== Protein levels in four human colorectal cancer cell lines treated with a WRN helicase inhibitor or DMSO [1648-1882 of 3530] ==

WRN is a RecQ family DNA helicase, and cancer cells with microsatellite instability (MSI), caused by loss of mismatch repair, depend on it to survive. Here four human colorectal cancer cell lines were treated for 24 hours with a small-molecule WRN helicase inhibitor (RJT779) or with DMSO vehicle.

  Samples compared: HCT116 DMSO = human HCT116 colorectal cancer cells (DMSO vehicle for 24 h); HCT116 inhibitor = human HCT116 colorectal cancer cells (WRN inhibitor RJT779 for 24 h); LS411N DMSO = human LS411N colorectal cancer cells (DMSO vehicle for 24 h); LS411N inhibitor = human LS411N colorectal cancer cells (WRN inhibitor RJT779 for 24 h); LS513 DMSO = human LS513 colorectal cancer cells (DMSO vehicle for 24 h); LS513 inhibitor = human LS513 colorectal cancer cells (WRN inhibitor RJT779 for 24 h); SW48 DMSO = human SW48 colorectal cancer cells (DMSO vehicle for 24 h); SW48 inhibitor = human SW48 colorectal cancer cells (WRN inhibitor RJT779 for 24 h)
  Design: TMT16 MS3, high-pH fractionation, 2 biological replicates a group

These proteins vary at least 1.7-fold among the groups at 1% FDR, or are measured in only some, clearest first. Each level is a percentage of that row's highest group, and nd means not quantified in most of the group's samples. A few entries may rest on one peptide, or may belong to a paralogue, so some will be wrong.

Gene,Protein,HCT116 DMSO,HCT116 inhibitor,LS411N DMSO,LS411N inhibitor,LS513 DMSO,LS513 inhibitor,SW48 DMSO,SW48 inhibitor
ZNF337,Zinc finger protein 337,70,100,47,36,19,18,50,74
KIF23,Kinesin-like protein KIF23,43,62,73,78,20,20,100,78
MANBAL,Protein MANBAL,100,85,81,96,70,83,37,31
DDX24,ATP-dependent RNA helicase DDX24,100,98,38,42,48,48,68,78
ASRGL1,Isoaspartyl peptidase/L-asparaginase,100,91,34,37,50,55,91,87
IBA57,"Iron-sulfur cluster assembly factor IBA57, mitochondrial",32,32,57,57,56,52,99,100
TMEM54,Transmembrane protein 54,25,31,32,34,100,98,63,38
CTSA,Lysosomal protective protein,32,34,38,38,100,85,40,44
PTGFRN,Prostaglandin F2 receptor negative regulator,55,58,61,65,28,28,95,100
DYNLT1,Dynein light chain Tctex-type 1,76,72,31,34,92,100,49,51
MAN2A1,Alpha-mannosidase 2,36,35,82,93,100,99,66,64
ALDH6A1,"Methylmalonate-semialdehyde/malonate-semialdehyde dehydrogenase [acylating], mitochondrial",29,31,70,91,47,50,100,91
WARS2,"Tryptophan--tRNA ligase, mitochondrial",31,24,66,56,100,90,74,74
MVD,Diphosphomevalonate decarboxylase,98,100,35,36,75,72,37,34
PDXDC1,Pyridoxal-dependent decarboxylase domain-containing protein 1,30,30,56,63,90,100,52,49
ACSL3,Fatty acid CoA ligase Acsl3,100,87,89,85,63,61,38,33
CASTOR2,Cytosolic arginine sensor for mTORC1 subunit 2,26,24,68,71,77,67,77,100
MAP7D1,MAP7 domain-containing protein 1,93,100,37,34,34,27,49,51
GALNT1,Polypeptide N-acetylgalactosaminyltransferase 1,34,38,31,31,100,97,30,32
TOM1L2,TOM1-like protein 2,27,26,40,53,76,84,93,100
ELMO2,Engulfment and cell motility protein 2,79,100,26,28,42,38,58,71
RAB3GAP2,Rab3 GTPase-activating protein non-catalytic subunit,61,58,36,42,98,100,53,45
XRCC4,DNA repair protein XRCC4,90,90,40,46,91,100,38,34
CHD1,Chromodomain-helicase-DNA-binding protein 1,50,45,94,100,72,69,42,38
TYMS,Thymidylate synthase,86,100,42,35,22,18,18,20
ABHD6,Monoacylglycerol lipase ABHD6,28,34,100,74,40,42,26,30
EPB41,Protein 4.1,39,38,46,57,65,61,95,100
ACADSB,"Short/branched chain specific acyl-CoA dehydrogenase, mitochondrial",69,73,100,92,30,28,85,83
PHIP,PH-interacting protein,48,55,70,72,35,34,95,100
BAIAP2L1,BAR/IMD domain-containing adapter protein 2-like 1,55,51,80,77,97,100,35,35
RRM2B,Ribonucleoside-diphosphate reductase subunit M2 B,57,100,22,24,45,47,43,85
CRYM,Ketimine reductase mu-crystallin,100,97,90,85,44,20,40,44
CDADC1,Cytidine and dCMP deaminase domain-containing protein 1,24,41,96,100,56,77,90,94
RPP30,Ribonuclease P protein subunit p30,100,98,22,16,31,19,58,53
CASP7,Caspase-7,100,98,44,32,45,44,30,30
RIN3,Ras and Rab interactor 3,24,43,47,57,66,72,100,85
NEIL1,Endonuclease 8-like 1,47,45,55,38,19,30,100,90
GRAMD4,GRAM domain-containing protein 4,22,19,94,68,86,92,87,100
BMP4,Bone morphogenetic protein 4,20,25,87,65,62,61,87,100
VRK2,Serine/threonine-protein kinase VRK2,55,56,100,97,48,57,33,28
MAPK12,Mitogen-activated protein kinase 12,76,86,39,46,33,24,86,100
ZADH2,,31,35,34,38,71,84,92,100
CTSC,Dipeptidyl peptidase 1,25,27,100,82,76,74,28,32
GALNT2,Polypeptide N-acetylgalactosaminyltransferase 2,20,33,30,32,100,93,26,31
PTPMT1,Phosphatidylglycerophosphatase and protein-tyrosine phosphatase 1,91,81,59,72,25,38,100,92
CRACR2B,EF-hand calcium-binding domain-containing protein 4A,25,31,50,46,93,100,29,38
FPGT,Fucose-1-phosphate guanylyltransferase,32,34,37,32,100,100,52,46
L2HGDH,"L-2-hydroxyglutarate dehydrogenase, mitochondrial",24,26,44,46,34,33,95,100
WNK2,Serine/threonine-protein kinase WNK2,24,24,39,66,80,100,50,72
VEZF1,Vascular endothelial zinc finger 1,50,56,100,61,20,28,78,64
WASF1,Actin-binding protein WASF1,92,97,100,87,27,24,53,51
LMCD1,LIM and cysteine-rich domains protein 1,28,50,100,78,22,nd,61,57
SKIV2L,,36,38,28,28,100,94,45,44
MAGED2,Melanoma-associated antigen D2,45,48,94,100,37,28,23,22
RHOC,Rho-related GTP-binding protein RhoC,75,67,37,40,93,100,33,34
RYDEN,,30,35,33,42,61,80,100,97
STX7,Syntaxin-7,68,66,73,65,100,94,39,31
S100A13,Protein S100-A13,61,64,34,22,82,100,80,91
ORC2,Origin recognition complex subunit 2,99,100,41,36,40,38,56,59
LSR,Lipolysis-stimulated lipoprotein receptor,62,66,79,71,100,100,39,35
STUB1,E3 ubiquitin-protein ligase CHIP,55,60,49,39,77,80,100,98
FAM234B,Protein FAM234B,93,78,79,72,21,34,98,100
RHBDF1,Inactive rhomboid protein 1,22,35,51,30,84,100,34,20
HTATIP2,Protein HTATIP2,33,29,61,65,100,93,53,43
SBF1,Myotubularin-related protein 5,65,70,36,35,100,95,60,64
MTM1,Myotubularin,44,36,85,93,100,100,59,53
MAP4K2,Mitogen-activated protein kinase kinase kinase kinase 2,100,99,24,40,57,50,61,62
SAP30,Histone deacetylase complex subunit SAP30,75,71,100,96,27,32,59,55
GALK1,Galactokinase,96,100,54,59,35,29,91,98
MLF2,Myeloid leukemia factor 2,66,76,98,100,34,35,60,86
HSP90AB1,Heat shock protein HSP 90-beta,95,100,52,41,28,25,26,31
CTPS2,CTP synthase 2,36,34,100,94,37,41,43,40
ROGDI,Protein rogdi homolog,47,55,43,50,19,37,100,60
ELF1,ETS-related transcription factor Elf-1,38,33,100,50,65,62,30,28
CBX4,E3 SUMO-protein ligase CBX4,100,91,72,58,27,28,95,68
MALT1,Mucosa-associated lymphoid tissue lymphoma translocation protein 1,100,98,39,38,41,37,41,46
FAH,Fumarylacetoacetase,27,29,37,36,31,34,75,100
SIPA1L1,Signal-induced proliferation-associated 1-like protein 1,34,36,46,48,75,76,98,100
SYNCRIP,Heterogeneous nuclear ribonucleoprotein Q,99,90,97,100,62,63,39,39
REG4,Regenerating islet-derived protein 4,49,39,27,44,100,85,27,24
VPS50,Syndetin,36,34,42,50,96,100,81,73
TTC12,Tetratricopeptide repeat protein 12,35,37,100,96,89,87,27,28
TMEM263,Transmembrane protein 263,76,82,44,41,30,34,97,100
IFT57,Intraflagellar transport protein 57 homolog,100,72,86,99,31,25,96,100
CDK2,Cyclin-dependent kinase 2,93,100,74,75,20,19,37,41
ADK,Adenosine kinase,64,69,42,49,32,29,89,100
VDR,Vitamin D3 receptor,31,34,70,61,94,100,28,28
EDRF1,Erythroid differentiation-related factor 1,85,100,52,51,17,19,39,55
IDI1,Isopentenyl-diphosphate Delta-isomerase 1,92,100,85,77,94,92,45,36
GOLGB1,Golgin subfamily B member 1,46,48,57,61,98,100,41,36
GLYR1,Cytokine-like nuclear factor N-PAC,38,34,79,55,94,100,69,71
SNX10,Sorting nexin-10,90,100,30,34,21,22,45,65
TBC1D30,TBC1 domain family member 30,31,41,80,70,32,39,92,100
PSEN2,Presenilin-2,23,33,33,39,100,84,69,85
AIFM2,Ferroptosis suppressor protein 1,34,39,85,88,64,64,88,100
RAB23,Ras-related protein Rab-23,100,90,29,34,79,89,62,44
HEXIM2,Protein HEXIM2,29,35,28,23,22,22,100,75
RHOT2,Mitochondrial Rho GTPase 2,37,38,67,73,99,97,89,100
USP48,Ubiquitin carboxyl-terminal hydrolase 48,100,95,67,58,26,25,82,88
VPS39,Vam6/Vps39-like protein,68,63,37,35,95,99,92,100
USP6NL,USP6 N-terminal-like protein,34,36,49,49,94,100,63,60
TYSND1,Peroxisomal leader peptide-processing protease,26,27,67,45,36,44,86,100
HLCS,Biotin--protein ligase,31,32,37,43,42,53,100,83
YRDC,Threonylcarbamoyl-AMP synthase,37,40,24,18,96,100,22,21
BCCIP,BRCA2 and CDKN1A-interacting protein,100,96,48,55,36,42,46,46
EIF4A3,Eukaryotic initiation factor 4A-III,100,92,49,52,42,40,63,63
AP2A2,AP-2 complex subunit alpha-2,70,66,93,100,70,73,45,37
NAGPA,N-acetylglucosamine-1-phosphodiester alpha-N-acetylglucosaminidase,29,28,24,30,100,95,33,28
FKBP4,Peptidyl-prolyl cis-trans isomerase FKBP4,100,97,84,83,30,32,40,38
ZNF512,Zinc finger protein 512,100,92,33,31,52,54,71,62
COQ5,"2-methoxy-6-polyprenyl-1,4-benzoquinol methylase, mitochondrial",39,36,71,72,100,88,71,74
TMC5,Transmembrane channel-like protein 5,32,28,45,49,100,92,66,54
PGLS,6-phosphogluconolactonase,33,31,100,89,83,79,59,64
AFAP1L2,Actin filament-associated protein 1-like 2,20,31,29,53,100,81,26,28
ST3GAL4,"CMP-N-acetylneuraminate-beta-galactosamide-alpha-2,3-sialyltransferase 4",22,23,67,62,100,73,26,30
BPIFB1,BPI fold-containing family B member 1,100,76,64,75,33,31,30,27
RPRD1A,Regulation of nuclear pre-mRNA domain-containing protein 1A,100,98,32,34,51,46,37,38
PPTC7,Protein phosphatase PTC7 homolog,28,39,77,83,57,49,97,100
UFC1,Ubiquitin-fold modifier-conjugating enzyme 1,31,32,47,44,100,87,52,48
FCHO2,F-BAR domain only protein 2,39,45,83,81,94,100,36,38
CYP2S1,Cytochrome P450 2S1,37,41,85,95,94,100,38,35
HINT2,Adenosine 5'-monophosphoramidase HINT2,28,27,100,93,67,74,58,58
RUFY2,RUN and FYVE domain-containing protein 2,23,30,49,69,25,32,67,100
GDI1,Rab GDP dissociation inhibitor alpha,100,90,59,68,39,33,80,82
ACAD11,Acyl-CoA dehydrogenase family member 11,88,79,32,36,29,32,90,100
GBA,,24,25,81,77,100,99,55,55
CD99,CD99 antigen,42,53,20,20,42,27,100,82
CAP2,Adenylyl cyclase-associated protein 2,43,19,37,53,21,21,100,81
SND1,Staphylococcal nuclease domain-containing protein 1,39,44,100,99,78,74,89,90
RPF1,Ribosome production factor 1,100,89,29,42,49,48,46,53
STARD3NL,STARD3 N-terminal-like protein,36,31,23,20,81,100,64,58
CRYZ,Quinone oxidoreductase,47,43,29,29,68,69,91,100
MAP7D3,MAP7 domain-containing protein 3,96,99,100,89,32,35,94,75
RNF113A,E3 ubiquitin-protein ligase RNF113A,33,32,94,91,69,69,95,100
DDB2,DNA damage-binding protein 2,45,88,29,26,89,83,72,100
EML4,Echinoderm microtubule-associated protein-like 4,43,46,73,75,100,99,42,43
PPP1R7,Protein phosphatase 1 regulatory subunit 7,50,51,63,63,94,100,40,35
ZSCAN29,Zinc finger and SCAN domain-containing protein 29,36,52,81,100,29,24,44,55
CNNM3,Metal transporter CNNM3,87,89,25,33,96,90,93,100
FNTB,Protein farnesyltransferase subunit beta,70,61,38,25,53,62,100,99
KNTC1,Kinetochore-associated protein 1,38,39,98,100,62,65,49,45
CCNB2,G2/mitotic-specific cyclin-B2,54,57,78,100,35,26,41,27
LMNB2,Lamin-B2,75,71,49,46,37,39,93,100
DYNLL2,"Dynein light chain 2, cytoplasmic",100,98,34,41,34,40,65,56
MTERF3,"Transcription termination factor 3, mitochondrial",100,100,56,60,39,34,36,39
MINK1,Misshapen-like kinase 1,58,55,81,84,100,98,42,37
ITCH,E3 ubiquitin-protein ligase Itchy homolog,99,100,66,55,35,39,64,60
SIN3A,Paired amphipathic helix protein Sin3a,95,70,100,97,38,38,65,59
TRIAP1,TP53-regulated inhibitor of apoptosis 1,37,52,27,26,57,71,65,100
TSEN15,tRNA-splicing endonuclease subunit Sen15,72,57,76,70,96,100,41,30
TPX2,Targeting protein for Xklp2,64,100,55,99,21,18,30,38
POP1,Ribonucleases P/MRP protein subunit POP1,66,85,98,100,65,61,33,31
ATXN3,Ataxin-3,63,72,36,32,78,72,94,100
STAM,Signal transducing adapter molecule 1,95,100,87,78,38,44,73,73
LHPP,Phospholysine phosphohistidine inorganic pyrophosphate phosphatase,100,95,25,23,36,46,73,81
FMNL2,Formin-like protein 2,56,54,45,52,33,42,86,100
RTN4,Reticulon-4,100,100,35,35,80,68,53,50
BCL7C,B-cell CLL/lymphoma 7 protein family member C,100,85,32,27,64,62,73,60
B4GALT1,"Beta-1,4-galactosyltransferase 1",31,34,53,47,100,87,36,37
PTPN3,Tyrosine-protein phosphatase non-receptor type 3,32,30,38,25,93,100,50,44
STAG2,Cohesin subunit SA-2,64,62,100,90,40,37,50,49
RILPL1,RILP-like protein 1,90,100,68,60,24,24,58,74
SBNO1,Protein strawberry notch homolog 1,75,63,36,37,96,92,96,100
SARAF,Store-operated calcium entry-associated regulatory factor,47,26,100,91,63,63,97,92
STIM1,Stromal interaction molecule 1,42,40,32,33,68,72,100,98
SLC7A11,Cystine/glutamate transporter,98,86,100,100,24,26,36,22
MMAA,"Methylmalonic aciduria type A protein, mitochondrial",24,18,29,25,87,100,72,72
IFT52,Intraflagellar transport protein 52 homolog,75,55,86,94,21,20,100,86
APPL1,DCC-interacting protein 13-alpha,40,41,82,78,52,48,100,93
RAD23B,UV excision repair protein RAD23 homolog B,94,100,40,41,65,68,55,53
CLTB,Clathrin light chain B,51,47,41,37,95,100,80,75
RAP2B,Ras-related protein Rap-2b,86,90,24,39,73,69,95,100
ERCC2,General transcription and DNA repair factor IIH helicase subunit XPD,84,89,58,62,37,39,92,100
NOM1,Nucleolar MIF4G domain-containing protein 1,70,70,44,41,42,41,87,100
IMPA1,Inositol monophosphatase 1,100,96,61,60,39,37,36,35
DHTKD1,2-oxoadipate dehydrogenase complex component E1,28,31,98,100,66,59,77,79
MAVS,Mitochondrial antiviral-signaling protein,39,42,34,33,92,100,72,65
ZFP36L2,mRNA decay activator protein ZFP36L2,33,34,100,94,45,57,83,75
BAK1,Bcl-2 homologous antagonist/killer,25,31,53,47,46,51,84,100
DSP,Desmoplakin,39,40,56,54,100,98,69,78
TLK2,Serine/threonine-protein kinase tousled-like 2,94,100,50,42,34,35,91,100
LIG4,DNA ligase 4,46,44,31,37,99,100,37,25
TXLNG,Gamma-taxilin,65,67,94,100,36,39,33,40
SASS6,Spindle assembly abnormal protein 6 homolog,52,72,73,100,33,32,35,44
PPFIBP1,Liprin-beta-1,54,69,36,39,48,53,94,100
CDCP1,CUB domain-containing protein 1,100,88,25,39,41,44,67,49
NUB1,NEDD8 ultimate buster 1,40,38,40,37,100,99,78,78
RNF5,E3 ubiquitin-protein ligase RNF5,88,79,96,100,62,59,28,25
PARL,"Presenilin-associated rhomboid-like protein, mitochondrial",28,26,72,100,36,35,52,61
GDPGP1,GDP-D-glucose phosphorylase 1,22,27,100,89,59,37,37,36
PCYOX1,Prenylcysteine oxidase 1,36,32,55,61,41,44,100,100
PYGB,"Glycogen phosphorylase, brain form",51,47,93,100,31,34,77,74
RFC2,Replication factor C subunit 2,100,94,46,48,37,29,65,61
ZNF428,Zinc finger protein 428,93,100,64,80,22,35,93,99
ACAD8,"Isobutyryl-CoA dehydrogenase, mitochondrial",18,21,65,59,94,81,100,97
CYB5R1,NADH-cytochrome b5 reductase 1,32,38,44,49,100,94,66,62
CENPH,Centromere protein H,32,27,82,100,86,79,50,38
NOLC1,Nucleolar and coiled-body phosphoprotein 1,96,100,77,61,28,22,45,47
CDC42BPB,Serine/threonine-protein kinase MRCK beta,53,60,39,36,60,59,92,100
TBL3,Transducin beta-like protein 3,88,100,39,46,37,35,59,68
HSPG2,Basement membrane-specific heparan sulfate proteoglycan core protein,27,34,60,61,100,86,51,51
PDCD6,Programmed cell death protein 6,40,41,85,85,91,100,48,46
DVL2,Segment polarity protein dishevelled homolog DVL-2,100,100,62,54,34,34,60,58
NOSIP,Nitric oxide synthase-interacting protein,97,100,54,52,51,49,37,42
DAAM1,Disheveled-associated activator of morphogenesis 1,34,30,58,84,84,90,100,81
GLA,Alpha-galactosidase A,35,54,90,100,31,28,22,33
LLPH,Protein LLP homolog,90,100,38,39,46,47,44,38
PLP2,Proteolipid protein 2,36,37,100,94,54,62,39,32
LRP4,Low-density lipoprotein receptor-related protein 4,67,51,54,43,100,96,23,35
LAMP2,Lysosome-associated membrane glycoprotein 2,45,35,27,29,80,89,98,100
PCMTD2,Protein-L-isoaspartate O-methyltransferase domain-containing protein 2,19,39,28,50,70,81,88,100
EFHD2,EF-hand domain-containing protein D2,50,49,69,61,100,93,37,36
NADK2,"NAD kinase 2, mitochondrial",38,38,79,100,95,92,70,73
MRI1,Methylthioribose-1-phosphate isomerase,35,40,100,100,36,33,34,38
CSNK2A1,Casein kinase II subunit alpha,100,96,42,50,39,24,54,52
ITSN1,Intersectin-1,40,37,34,33,45,44,100,88
KCTD1,BTB/POZ domain-containing protein KCTD1,84,80,47,53,33,23,83,100
NET1,Neuroepithelial cell-transforming gene 1 protein,48,59,90,100,32,25,26,23
CAT,Catalase,44,40,99,100,40,46,59,57
FASTKD1,"FAST kinase domain-containing protein 1, mitochondrial",44,40,91,94,100,89,83,71
ATP6V0A1,V-type proton ATPase 116 kDa subunit a 1,47,46,41,31,78,74,97,100
RBM15B,Putative RNA-binding protein 15B,35,35,80,76,61,63,92,100
ATAD2B,ATPase family AAA domain-containing protein 2B,76,38,32,66,42,100,29,23
TGOLN2,Trans-Golgi network integral membrane protein 2,31,31,87,100,53,53,66,76
SPATA13,Spermatogenesis-associated protein 13,26,26,66,100,57,53,55,45
ARID3A,AT-rich interactive domain-containing protein 3A,44,45,42,66,91,100,22,33
ERMP1,Endoplasmic reticulum metallopeptidase 1,51,48,99,100,100,96,38,29
PPIF,"Peptidyl-prolyl cis-trans isomerase F, mitochondrial",33,32,61,65,50,47,100,100
MASTL,Serine/threonine-protein kinase greatwall,42,42,98,100,32,33,25,26
MAN2A2,Alpha-mannosidase 2x,21,28,100,90,23,37,69,66
VTI1B,Vesicle transport through interaction with t-SNAREs homolog 1B,44,39,33,37,49,50,100,94
BOP1,Ribosome biogenesis protein BOP1,100,96,56,54,39,37,64,63
FZD6,Frizzled-6,100,95,27,39,29,22,44,49
UAP1L1,UDP-N-acetylhexosamine pyrophosphorylase-like protein 1,30,34,43,40,52,45,100,94
RUNX1,Runt-related transcription factor 1,76,80,71,65,81,100,25,39